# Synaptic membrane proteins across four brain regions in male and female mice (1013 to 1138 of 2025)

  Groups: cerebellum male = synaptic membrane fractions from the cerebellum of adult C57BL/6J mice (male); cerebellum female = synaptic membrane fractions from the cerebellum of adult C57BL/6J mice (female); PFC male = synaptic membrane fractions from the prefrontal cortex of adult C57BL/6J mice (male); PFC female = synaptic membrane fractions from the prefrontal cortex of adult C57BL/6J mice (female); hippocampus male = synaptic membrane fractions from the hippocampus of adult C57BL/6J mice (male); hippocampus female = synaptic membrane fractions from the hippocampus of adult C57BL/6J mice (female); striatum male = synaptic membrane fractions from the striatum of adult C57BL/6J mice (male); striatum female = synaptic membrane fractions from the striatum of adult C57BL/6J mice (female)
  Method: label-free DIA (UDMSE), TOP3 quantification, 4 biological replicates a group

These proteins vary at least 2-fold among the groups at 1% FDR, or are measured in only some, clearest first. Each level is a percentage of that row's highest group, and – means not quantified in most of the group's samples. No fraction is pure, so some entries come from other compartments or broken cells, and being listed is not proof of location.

| gene | accession | protein name | cerebellum male | cerebellum female | PFC male | PFC female | hippocampus male | hippocampus female | striatum male | striatum female |
| --- | --- | --- | --- | --- | --- | --- | --- | --- | --- | --- |
| Rplp2 | P99027 | Large ribosomal subunit protein P2 | 25 | 41 | 58 | 38 | 14 | 20 | – | 100 |
| Ppp1r12a | Q9DBR7 | Protein phosphatase 1 regulatory subunit 12A | 86 | 100 | 66 | 81 | 81 | 79 | 44 | 38 |
| Pea15 | Q62048 | Astrocytic phosphoprotein PEA-15 | 100 | 62 | 22 | 30 | 32 | 35 | 14 | 27 |
| Lrrc8b | Q5DU41 | Volume-regulated anion channel subunit LRRC8B | 20 | 22 | 75 | 59 | 43 | 36 | 100 | 96 |
| Cbr4 | Q91VT4 | 3-oxoacyl-[acyl-carrier-protein] reductase | 17 | 14 | 22 | 8 | 34 | – | 92 | 100 |
| Rgs14 | P97492 | Regulator of G-protein signaling 14 | – | – | 39 | 55 | 99 | 100 | 27 | 21 |
| Dbt | P53395 | Lipoamide acyltransferase component of branched-chain alpha-keto acid dehydrogenase complex, mitochondrial | 46 | 39 | 56 | 46 | 29 | 27 | 99 | 100 |
| Letmd1 | Q924L1 | LETM1 domain-containing protein 1 | 40 | 41 | 100 | 91 | 94 | 87 | 72 | 73 |
| Vat1 | Q62465 | Synaptic vesicle membrane protein VAT-1 homolog | 62 | 61 | 46 | 37 | 42 | 42 | 100 | 88 |
| Tubb6 | Q922F4 | Tubulin beta-6 chain | 100 | 95 | 46 | 51 | 33 | 32 | 79 | 86 |
| Setx | A2AKX3 | Probable helicase senataxin | – | – | 18 | 12 | – | – | 74 | 100 |
| Slc25a25 | A2ASZ8 | Mitochondrial adenyl nucleotide antiporter SLC25A25 | 61 | 58 | 67 | 68 | 38 | 34 | 94 | 100 |
| Rac2 | Q05144 | Ras-related C3 botulinum toxin substrate 2 | 19 | 36 | 100 | 68 | – | – | 16 | 21 |
| Mtmr1 | Q9Z2C4 | Phosphatidylinositol-3-phosphate phosphatase MTMR1 | 30 | 35 | 43 | 48 | 70 | 100 | 40 | 39 |
| Myh11 | O08638 | Myosin-11 | 70 | 59 | 32 | 39 | 100 | 77 | 30 | 23 |
| Hspa4l | P48722 | Heat shock 70 kDa protein 4L | 100 | 92 | 45 | 51 | 48 | 49 | 50 | 47 |
| Nedd4l | Q8CFI0 | E3 ubiquitin-protein ligase NEDD4-like | 42 | 35 | 71 | 57 | 42 | 34 | 100 | 88 |
| Taf1 | Q80UV9 | Transcription initiation factor TFIID subunit 1 | – | – | 31 | 34 | 24 | 34 | 100 | 78 |
| Nap1l4 | Q78ZA7 | Nucleosome assembly protein 1-like 4 | 100 | 100 | 65 | 72 | 86 | 91 | 24 | 64 |
| Itpr2 | Q9Z329 | Inositol 1,4,5-trisphosphate-gated calcium channel ITPR2 | 40 | 42 | 60 | 56 | 49 | 45 | 100 | 95 |
| Serpinh1 | P19324 | Serpin H1 | 100 | 90 | 46 | 44 | 49 | 34 | 57 | 53 |
| Btbd8 | D3YUB6 | BTB/POZ domain-containing protein 8 | 34 | 39 | 100 | 96 | 85 | 90 | 54 | 48 |
| Anxa4 | P97429 | Annexin A4 | 100 | 100 | 43 | – | – | 14 | – | – |
| Cmpk2 | Q3U5Q7 | UMP-CMP kinase 2, mitochondrial | 39 | 41 | 100 | 67 | – | – | 36 | 32 |
| Rps13 | P62301 | Small ribosomal subunit protein uS15 | 55 | 70 | 40 | 44 | 39 | 37 | 88 | 100 |
| Mul1 | Q8VCM5 | Mitochondrial ubiquitin ligase activator of NFKB 1 | 23 | 18 | 50 | 51 | 41 | 38 | 70 | 100 |
| Cyfip1 | Q7TMB8 | Cytoplasmic FMR1-interacting protein 1 | 100 | 61 | 46 | 20 | 21 | 19 | 58 | 53 |
| Cct4 | P80315 | T-complex protein 1 subunit delta | 82 | 100 | 43 | 49 | 45 | 61 | 47 | 51 |
| Ccdc127 | Q3TC33 | Coiled-coil domain-containing protein 127 | 43 | 43 | 83 | 67 | 31 | 33 | 92 | 100 |
| Luzp1 | Q8R4U7 | Leucine zipper protein 1 | 37 | 38 | 46 | 47 | 88 | 100 | 40 | 43 |
| Cfl2 | P45591 | Cofilin-2 | 100 | 87 | 52 | 42 | 27 | 25 | 57 | 40 |
| Arpc3 | Q9JM76 | Actin-related protein 2/3 complex subunit 3 | 49 | 49 | 53 | 42 | 33 | 32 | 92 | 100 |
| Ubtf | P25976 | Nucleolar transcription factor 1 | 92 | 100 | 27 | 32 | 33 | 43 | 25 | 22 |
| Cyria | Q8BHZ0 | CYFIP-related Rac1 interactor A | 38 | 28 | 57 | 61 | 63 | 66 | 100 | 85 |
| Sirt2 | Q8VDQ8 | NAD-dependent protein deacetylase sirtuin-2 | 88 | 100 | 40 | 45 | 46 | 48 | 77 | 84 |
| Slc6a1 | P31648 | Sodium- and chloride-dependent GABA transporter 1 | 37 | 27 | 86 | 60 | 68 | 43 | 91 | 100 |
| Prdx6 | O08709 | Peroxiredoxin-6 | 100 | 82 | 49 | 54 | 36 | 35 | 60 | 56 |
| Ndufb6 | Q3UIU2 | NADH dehydrogenase [ubiquinone] 1 beta subcomplex subunit 6 | 56 | 42 | 79 | 72 | 49 | 34 | 100 | 100 |
| Mapre1 | Q61166 | Microtubule-associated protein RP/EB family member 1 | 89 | 100 | 51 | 55 | 36 | 35 | 88 | 85 |
| Hsdl2 | Q2TPA8 | Hydroxysteroid dehydrogenase-like protein 2 | 100 | 86 | 44 | 45 | 59 | 60 | 36 | 35 |
| Bahcc1 | Q3UHR0 | BAH and coiled-coil domain-containing protein 1 | 70 | 47 | 19 | 31 | 100 | 76 | 100 | 99 |
| Sv2b | Q8BG39 | Synaptic vesicle glycoprotein 2B | 57 | 39 | 82 | 72 | 100 | 89 | 84 | 81 |
| Sf3a1 | Q8K4Z5 | Splicing factor 3A subunit 1 | 79 | 100 | 49 | 70 | 28 | 21 | 35 | 56 |
| Cep295 | Q8BQ48 | Centrosomal protein of 295 kDa | 29 | 55 | 24 | 39 | 100 | 81 | 19 | 15 |
| Arhgef7 | Q9ES28 | Rho guanine nucleotide exchange factor 7 | 88 | 100 | 81 | 76 | 93 | 92 | 49 | 43 |
| Camkk2 | Q8C078 | Calcium/calmodulin-dependent protein kinase kinase 2 | 95 | 100 | 59 | 67 | 75 | 82 | 45 | 40 |
| Psmc4 | P54775 | 26S proteasome regulatory subunit 6B | 98 | 100 | 66 | 63 | 47 | 50 | 32 | 32 |
| Gabrg1 | Q9R0Y8 | Gamma-aminobutyric acid receptor subunit gamma-1 | – | – | 24 | 28 | – | – | 99 | 100 |
| Hydin | Q80W93 | Hydrocephalus-inducing protein | 47 | 46 | 100 | 73 | 59 | 95 | 30 | 31 |
| Cndp2 | Q9D1A2 | Cytosolic non-specific dipeptidase | 100 | 82 | 44 | 50 | 55 | 55 | 43 | 36 |
| Ganab | Q8BHN3 | Neutral alpha-glucosidase AB | 51 | 44 | 68 | 74 | 62 | 57 | 100 | 100 |
| Epn1 | Q80VP1 | Epsin-1 | 82 | 79 | 64 | 46 | 98 | 100 | 35 | 30 |
| Hagh | Q99KB8 | Hydroxyacylglutathione hydrolase, mitochondrial | 100 | 89 | 78 | 71 | 71 | 65 | 43 | 40 |
| Fam98b | Q80VD1 | Protein FAM98B | 83 | 100 | 43 | 50 | 49 | 68 | 35 | 42 |
| Map3k5 | O35099 | Mitogen-activated protein kinase kinase kinase 5 | 57 | 58 | 100 | 98 | 88 | 98 | 28 | 23 |
| Lsm8 | Q6ZWM4 | U6 snRNA-associated Sm-like protein LSm8 | 100 | 100 | 28 | 51 | 33 | 34 | – | – |
| Ube4b | Q9ES00 | Ubiquitin conjugation factor E4 B | 14 | 15 | 100 | 100 | 29 | 34 | – | – |
| Mrpl11 | Q9CQF0 | Large ribosomal subunit protein uL11m | 49 | 50 | 59 | 79 | 35 | 22 | 89 | 100 |
| Srrt | Q99MR6 | Serrate RNA effector molecule homolog | 51 | 100 | – | 26 | – | – | – | 16 |
| Hsdl1 | Q8BTX9 | Inactive hydroxysteroid dehydrogenase-like protein 1 | 47 | 39 | 91 | 90 | 73 | 64 | 99 | 100 |
| Tprg1l | Q9DBS2 | Tumor protein p63-regulated gene 1-like protein | 34 | 25 | 27 | 44 | 14 | – | 100 | 76 |
| Arhgef17 | Q80U35 | Rho guanine nucleotide exchange factor 17 | 100 | 92 | 52 | 22 | 82 | 80 | 47 | 43 |
| Tagln3 | Q9R1Q8 | Transgelin-3 | 100 | 88 | 27 | 41 | 35 | 26 | 50 | 43 |
| Hras | Q61411 | GTPase HRas | 44 | 40 | 57 | 58 | 52 | 45 | 100 | 98 |
| Celf2 | Q9Z0H4 | CUGBP Elav-like family member 2 | 29 | 33 | 57 | 59 | 30 | 23 | 60 | 100 |
| Tbc1d10a | P58802 | TBC1 domain family member 10A | 29 | – | 54 | 51 | 92 | – | 95 | 100 |
| Myo10 | F8VQB6 | Unconventional myosin-X | 35 | 36 | 56 | 60 | 94 | 100 | 96 | 82 |
| Efr3a | Q8BG67 | Protein EFR3 homolog A | 39 | 42 | 90 | 82 | 67 | 78 | 100 | 98 |
| Bcan | Q61361 | Brevican core protein | 74 | 98 | 75 | 100 | 83 | 89 | 34 | 43 |
| Ndrg4 | Q8BTG7 | Protein NDRG4 | 34 | 36 | 48 | 49 | 61 | 83 | 94 | 100 |
| Arhgap1 | Q5FWK3 | Rho GTPase-activating protein 1 | 43 | 32 | 80 | 65 | 66 | 55 | 100 | 72 |
| Fkbp2 | P45878 | Peptidyl-prolyl cis-trans isomerase FKBP2 | 68 | 82 | 26 | 24 | 34 | 35 | 100 | 89 |
| Pnpla8 | Q8K1N1 | Calcium-independent phospholipase A2-gamma | 25 | 36 | 65 | 71 | 38 | 34 | 90 | 100 |
| Rpl30 | P62889 | Large ribosomal subunit protein eL30 | 75 | 46 | 38 | 40 | 28 | 25 | 89 | 100 |
| Ppp1cc | P63087 | Serine/threonine-protein phosphatase PP1-gamma catalytic subunit | 99 | 100 | 33 | 31 | 14 | 17 | 26 | 26 |
| Rdx | P26043 | Radixin | 85 | 100 | 41 | 45 | 53 | 53 | 57 | 52 |
| Pdk2 | Q9JK42 | [Pyruvate dehydrogenase (acetyl-transferring)] kinase isozyme 2, mitochondrial | 87 | 79 | 71 | 60 | 33 | 25 | 100 | 100 |
| Plekhh1 | Q80TI1 | Pleckstrin homology domain-containing family H member 1 | – | 100 | 19 | 23 | 18 | 9 | – | – |
| Mtx2 | O88441 | Metaxin-2 | 51 | 54 | 100 | 97 | 55 | 40 | 87 | 90 |
| Acta1 | P68134 | Actin, alpha skeletal muscle | 19 | 16 | 16 | 17 | 80 | 100 | 65 | 57 |
| Kiaa0513 | Q8R0A7 | Uncharacterized protein KIAA0513 | 100 | 74 | 59 | 57 | 59 | 52 | 37 | 33 |
| Acacb | E9Q4Z2 | Acetyl-CoA carboxylase 2 | 53 | 66 | 30 | 27 | 68 | 100 | – | – |
| Xpo1 | Q6P5F9 | Exportin-1 | 80 | 100 | 31 | 33 | 37 | 47 | 66 | 62 |
| Ndufs8 | Q8K3J1 | NADH dehydrogenase [ubiquinone] iron-sulfur protein 8, mitochondrial | 73 | 72 | 100 | 91 | 79 | 75 | 48 | 41 |
| Brinp2 | Q6DFY8 | BMP/retinoic acid-inducible neural-specific protein 2 | – | – | 57 | 63 | 21 | – | 92 | 100 |
| Elmo2 | Q8BHL5 | Engulfment and cell motility protein 2 | 43 | 43 | 57 | 52 | 85 | 100 | 37 | 40 |
| Acadl | P51174 | Long-chain specific acyl-CoA dehydrogenase, mitochondrial | 94 | 100 | 52 | 49 | 46 | 44 | 75 | 79 |
| Yes1 | Q04736 | Tyrosine-protein kinase Yes | 99 | 100 | 51 | 46 | 46 | 42 | 82 | 80 |
| Mrpl58 | Q8R035 | Large ribosomal subunit protein mL62 | 65 | 74 | 37 | 25 | – | – | 98 | 100 |
| Cacng8 | Q8VHW2 | Voltage-dependent calcium channel gamma-8 subunit | 32 | 34 | 76 | 60 | 70 | 62 | 100 | 85 |
| Ablim1 | Q8K4G5 | Actin-binding LIM protein 1 | 97 | 100 | 70 | 82 | 88 | 88 | 40 | 40 |
| Pcyox1 | Q9CQF9 | Prenylcysteine oxidase 1 | 45 | 42 | 80 | 88 | 63 | 57 | 100 | 99 |
| Son | Q9QX47 | Protein SON | 72 | 100 | 42 | – | – | – | 16 | – |
| Coro1c | Q9WUM4 | Coronin-1C | 96 | 100 | 49 | 45 | 50 | 44 | 79 | 63 |
| Napg | Q9CWZ7 | Gamma-soluble NSF attachment protein | 98 | 91 | 81 | 91 | 100 | 89 | 44 | 41 |
| Pgrmc1 | O55022 | Membrane-associated progesterone receptor component 1 | 38 | 34 | 49 | 64 | 48 | 46 | 96 | 100 |
| Diablo | Q9JIQ3 | Diablo IAP-binding mitochondrial protein | 97 | 100 | 91 | 82 | 70 | 64 | 25 | 34 |
| Plekha6 | Q7TQG1 | Pleckstrin homology domain-containing family A member 6 | 30 | 35 | 74 | 71 | 80 | 100 | 35 | 41 |
| Myh7 | Q91Z83 | Myosin-7 | 40 | 37 | 35 | 40 | 100 | 83 | 67 | 75 |
| Mthfd1 | Q922D8 | C-1-tetrahydrofolate synthase, cytoplasmic | 98 | 100 | 42 | 43 | 63 | 69 | 48 | 47 |
| Vps28 | Q9D1C8 | Vacuolar protein sorting-associated protein 28 homolog | 100 | 85 | 59 | 58 | 39 | 35 | 76 | 68 |
| Nefl | P08551 | Neurofilament light polypeptide | 80 | 81 | 43 | 47 | 100 | 99 | 38 | 37 |
| Agpat5 | Q9D1E8 | 1-acyl-sn-glycerol-3-phosphate acyltransferase epsilon | 54 | 53 | 47 | 39 | 42 | 37 | 99 | 100 |
| Flna | Q8BTM8 | Filamin-A | 94 | 100 | 51 | 46 | 82 | 82 | 45 | 39 |
| Atp2b1 | G5E829 | Plasma membrane calcium-transporting ATPase 1 | 48 | 47 | 77 | 85 | 99 | 100 | 74 | 75 |
| Rab8a | P55258 | Ras-related protein Rab-8A | 37 | 32 | 25 | 21 | 28 | 19 | 100 | 88 |
| Ttyh3 | Q6P5F7 | Protein tweety homolog 3 | 35 | 46 | 90 | 100 | 78 | 82 | 63 | 65 |
| Mlc1 | Q8VHK5 | Membrane protein MLC1 | 98 | 100 | 40 | 43 | 52 | 61 | 41 | 44 |
| Zc3h13 | E9Q784 | Zinc finger CCCH domain-containing protein 13 | 48 | 36 | 44 | 52 | 37 | 33 | 100 | 96 |
| Ndufs5 | Q99LY9 | NADH dehydrogenase [ubiquinone] iron-sulfur protein 5 | 59 | 60 | 55 | 58 | 40 | 35 | 97 | 100 |
| Diaph2 | O70566 | Protein diaphanous homolog 2 | 21 | 58 | 75 | 100 | – | – | – | – |
| Nlgn3 | Q8BYM5 | Neuroligin-3 | 39 | 44 | 86 | 100 | 83 | 85 | 99 | 87 |
| Cul5 | Q9D5V5 | Cullin-5 | 53 | 65 | 33 | 42 | – | 31 | 100 | 97 |
| Lancl1 | O89112 | Glutathione S-transferase LANCL1 | 38 | 33 | 52 | 44 | 35 | 35 | 89 | 100 |
| Wwc2 | Q6NXJ0 | Protein WWC2 | 52 | 41 | 37 | 31 | 54 | 100 | 21 | 19 |
| Syt12 | Q920N7 | Synaptotagmin-12 | 100 | 93 | 58 | 36 | 34 | 35 | 57 | 58 |
| Cep250 | Q60952 | Centrosome-associated protein CEP250 | 55 | 58 | 97 | 100 | 100 | 96 | 49 | 45 |
| Unc13b | Q9Z1N9 | Protein unc-13 homolog B | 50 | 42 | 100 | 79 | 47 | 39 | 11 | – |
| Ddx17 | Q501J6 | Probable ATP-dependent RNA helicase DDX17 | 91 | 100 | 44 | 50 | 62 | 65 | 50 | 58 |
| Slmap | Q3URD3 | Sarcolemmal membrane-associated protein | 39 | 37 | 90 | 99 | 81 | 72 | 81 | 100 |
| Mlip | Q5FW52 | Muscular LMNA-interacting protein | 24 | 29 | 73 | 81 | 99 | 100 | – | – |
| Ckmt2 | Q6P8J7 | Creatine kinase S-type, mitochondrial | 46 | 46 | 81 | 59 | 37 | 24 | 90 | 100 |
| Septin5 | Q9Z2Q6 | Septin-5 | 52 | 53 | 72 | 82 | 100 | 98 | 55 | 48 |
| Pdpr | Q7TSQ8 | Pyruvate dehydrogenase phosphatase regulatory subunit, mitochondrial | 42 | 36 | 82 | 72 | 60 | 46 | 96 | 100 |
| Hecw1 | Q8K4P8 | E3 ubiquitin-protein ligase HECW1 | 39 | 41 | 100 | 84 | 67 | 73 | 30 | 29 |
| Rims3 | Q80U57 | Regulating synaptic membrane exocytosis protein 3 | 76 | 82 | 51 | 37 | 37 | 29 | 100 | 84 |